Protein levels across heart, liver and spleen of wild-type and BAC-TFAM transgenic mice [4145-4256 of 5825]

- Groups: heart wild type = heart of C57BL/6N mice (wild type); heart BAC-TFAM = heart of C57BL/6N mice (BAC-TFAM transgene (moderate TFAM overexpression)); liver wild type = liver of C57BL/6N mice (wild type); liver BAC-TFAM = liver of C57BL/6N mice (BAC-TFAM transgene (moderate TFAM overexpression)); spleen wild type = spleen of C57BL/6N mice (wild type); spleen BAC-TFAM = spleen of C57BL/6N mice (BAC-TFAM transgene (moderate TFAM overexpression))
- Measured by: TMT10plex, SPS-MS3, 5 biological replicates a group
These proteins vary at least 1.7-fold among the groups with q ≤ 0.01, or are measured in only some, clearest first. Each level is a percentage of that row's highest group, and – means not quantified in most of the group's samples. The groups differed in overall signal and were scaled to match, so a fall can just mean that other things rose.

gene	protein	heart wild type	heart BAC-TFAM	liver wild type	liver BAC-TFAM	spleen wild type	spleen BAC-TFAM
Pafah1b2	Platelet-activating factor acetylhydrolase IB subunit alpha2	98	100	40	40	59	61
Dennd4a	DENN domain containing 4A	–	–	38	32	100	90
Vwa1	von Willebrand factor A domain-containing protein 1	100	97	–	–	35	35
Xpnpep1	Xaa-Pro aminopeptidase 1	100	94	52	53	37	38
Bysl	Bystin	–	–	36	36	100	100
Myd88	Myeloid differentiation primary response protein MyD88	46	51	33	32	100	97
Inpp5b	Type II inositol 1,4,5-trisphosphate 5-phosphatase	–	–	33	36	100	99
Wipf3	WAS/WASL-interacting protein family member 3	100	93	37	31	–	–
Eif3k	Eukaryotic translation initiation factor 3 subunit K	93	100	35	37	65	59
Rab8a	Ras-related protein Rab-8A	34	36	59	58	96	100
Glg1	Golgi apparatus protein 1	30	28	27	28	100	88
Mrpl14	Large ribosomal subunit protein uL14m	98	100	36	30	39	44
Yy1	Transcriptional repressor protein YY1	35	30	63	56	89	100
Pepd	Xaa-Pro dipeptidase	29	32	66	68	90	100
Eef1g	Elongation factor 1-gamma	39	39	100	100	60	57
Psme2	Proteasome activator complex subunit 2	33	36	87	100	69	66
Dlg1	Disks large homolog 1	96	100	92	85	42	42
Sf3b3	Splicing factor 3B subunit 3	35	36	46	46	100	99
Xrcc4	DNA repair protein XRCC4	36	34	98	97	90	100
Mycbp	c-Myc-binding protein	99	100	43	41	42	42
Canx	Calnexin	40	43	100	92	45	47
Ralbp1	RalA-binding protein 1	37	39	79	80	92	100
Mbip	MAP3K12-binding inhibitory protein 1	–	–	22	23	88	100
Atf7	Cyclic AMP-dependent transcription factor ATF-7	–	–	27	24	95	100
Eif4a2	Eukaryotic initiation factor 4A-II	62	100	76	73	20	22
Ufc1	Ubiquitin-fold modifier-conjugating enzyme 1	54	68	100	98	39	38
Nom1	Nucleolar MIF4G domain-containing protein 1	–	–	26	28	100	96
Apbb2	Amyloid beta precursor protein binding family B member 2	94	100	35	39	–	–
Rbm25	RNA-binding protein 25	33	39	85	86	85	100
Rbm4b	RNA-binding protein 4B	–	–	22	26	96	100
Top3b	DNA topoisomerase 3-beta-1	87	100	52	50	31	32
Tmx1	Thioredoxin-related transmembrane protein 1	32	38	61	63	100	90
Tcp1	T-complex protein 1 subunit alpha	100	97	59	63	45	42
Stx16	Syntaxin-16	28	23	64	58	100	91
Ecd	Protein ecdysoneless homolog	–	–	31	30	100	90
Eif3h	Eukaryotic translation initiation factor 3 subunit H	43	45	92	100	33	35
Ppp1r11	E3 ubiquitin-protein ligase PPP1R11	96	94	41	36	89	100
Btf3	Transcription factor BTF3	100	92	47	41	45	37
Slx9	Ribosome biogenesis protein SLX9 homolog	32	45	82	69	100	100
Ripk2	Receptor-interacting serine/threonine-protein kinase 2	–	–	27	25	100	91
Thoc3	THO complex subunit 3	–	–	26	30	93	100
Sft2d3	Vesicle transport protein SFT2C	–	–	99	100	36	36
Vps45	Vacuolar protein sorting-associated protein 45	92	100	72	79	25	35
Golga1	Golgin subfamily A member 1	100	100	44	33	76	74
Irf2bpl	Probable E3 ubiquitin-protein ligase IRF2BPL	33	24	30	27	94	100
Mpst	3-mercaptopyruvate sulfurtransferase	36	39	96	100	44	40
Cpeb2	Cytoplasmic polyadenylation element-binding protein 2	96	100	40	31	–	–
Gpatch11	G patch domain-containing protein 11	21	19	37	38	86	100
Capza1	F-actin-capping protein subunit alpha-1	99	96	42	43	100	94
Eif4a3	Eukaryotic initiation factor 4A-III	36	39	60	66	100	91
Copb1	Coatomer subunit beta	45	55	100	100	25	27
Cactin	Splicing factor Cactin	–	–	27	26	92	100
Bola1	BolA-like protein 1	100	94	40	40	55	58
Dctpp1	dCTP pyrophosphatase 1	81	100	36	39	64	67
Gps1	COP9 signalosome complex subunit 1	99	97	99	100	41	38
Mms19	MMS19 nucleotide excision repair protein homolog	–	–	27	31	86	100
Rragc/Rragd	Ras-related GTP-binding protein C	96	85	42	35	90	100
Smad3	Mothers against decapentaplegic homolog 3	–	–	31	34	90	100
Ube2v1	Ubiquitin-conjugating enzyme E2 variant 1	23	14	100	76	41	50
Larp7	La-related protein 7	39	38	43	42	100	97
Srp54	Signal recognition particle subunit SRP54	49	55	100	100	51	54
Cdc42ep1	Cdc42 effector protein 1	87	100	42	41	38	36
Ap2m1	AP-2 complex subunit mu	64	62	93	100	31	32
Pafah1b1	Platelet-activating factor acetylhydrolase IB subunit beta	79	100	27	29	56	53
Pik3c2a	Phosphatidylinositol 4-phosphate 3-kinase C2 domain-containing subunit alpha	29	29	100	94	64	67
Ccdc137	Coiled-coil domain-containing protein 137	38	31	32	31	100	94
Bcl2l1	Bcl-2-like protein 1	78	73	86	100	35	30
Gas2l1	GAS2-like protein 1	40	39	31	27	98	100
Igkv8-24	Immunoglobulin kappa chain variable 8-24	37	47	19	21	100	95
Pdia6	Protein disulfide-isomerase A6	85	78	100	89	39	34
Esam	Endothelial cell-selective adhesion molecule	55	51	32	37	100	95
Qars1	Glutamine--tRNA ligase	91	100	57	57	37	39
Ube2f/Ube2fb	NEDD8-conjugating enzyme UBE2F	97	100	40	34	16	22
Srrm1	Serine/arginine repetitive matrix protein 1	35	36	100	89	77	75
Commd6	COMM domain-containing protein 6	100	98	31	31	48	47
Stau1	Double-stranded RNA-binding protein Staufen homolog 1	43	43	100	99	50	47
Tmem35a	Novel acetylcholine receptor chaperone	62	100	–	–	12	17
Snca	Alpha-synuclein	77	100	17	34	32	27
Smcr8	Guanine nucleotide exchange protein SMCR8	36	34	51	46	100	96
Tatdn3	Putative deoxyribonuclease TATDN3	–	–	32	42	94	100
Dpysl2	Dihydropyrimidinase-related protein 2	100	96	49	46	41	40
Tbl1x	F-box-like/WD repeat-containing protein TBL1X	–	–	20	30	92	100
Acp1	Low molecular weight phosphotyrosine protein phosphatase	60	33	85	100	30	26
Osgep	tRNA N6-adenosine threonylcarbamoyltransferase	38	40	46	56	98	100
Thumpd1	THUMP domain-containing protein 1	40	44	64	69	93	100
Aup1	Lipid droplet-regulating VLDL assembly factor AUP1	–	–	100	100	30	32
Sec16a	Protein transport protein Sec16A	64	66	100	89	45	44
Katna1	Katanin p60 ATPase-containing subunit A1	–	–	100	86	24	25
Kiaa0319l	Dyslexia-associated protein KIAA0319-like protein	–	–	90	100	34	44
Septin7	Septin-7	30	30	31	31	100	92
Plod3	Multifunctional procollagen lysine hydroxylase and glycosyltransferase LH3	22	40	–	–	100	89
Tpd52l1	Tumor protein D53	31	32	81	100	–	–
Rpl27	Large ribosomal subunit protein eL27	38	39	100	84	66	64
Becn1	Beclin-1	39	47	40	40	95	100
Kras	GTPase KRas	100	91	58	61	45	47
Zfyve1	Zinc finger FYVE domain-containing protein 1	–	–	100	89	33	37
Vnn1	Pantetheinase	–	–	100	80	17	15
Wdr43	WD repeat-containing protein 43	–	–	39	40	100	100
Cdc26	Anaphase-promoting complex subunit CDC26	26	31	49	48	100	93
Tprkb	EKC/KEOPS complex subunit Tprkb	24	26	45	47	94	100
Npc2	NPC intracellular cholesterol transporter 2	32	32	77	81	100	100
Grpel2	GrpE protein homolog 2, mitochondrial	–	–	85	100	32	36
Ebag9	Receptor-binding cancer antigen expressed on SiSo cells	–	–	100	92	31	32
Cip2a	Protein CIP2A	34	17	41	29	99	100
Gns	N-acetylglucosamine-6-sulfatase	85	89	44	42	100	93
Nfib	Nuclear factor 1 B-type	72	81	91	100	31	39
Isyna1	Inositol-3-phosphate synthase 1	34	38	–	–	100	89
Spart	Spartin	63	72	100	88	40	37
Cd68	Macrosialin	–	–	95	100	37	33
Psmd5	26S proteasome non-ATPase regulatory subunit 5	41	40	90	100	32	36
Atrip	ATR-interacting protein	–	–	33	30	100	93
Rnaset2b/Rnaset2a	Ribonuclease T2-B	87	100	93	97	40	42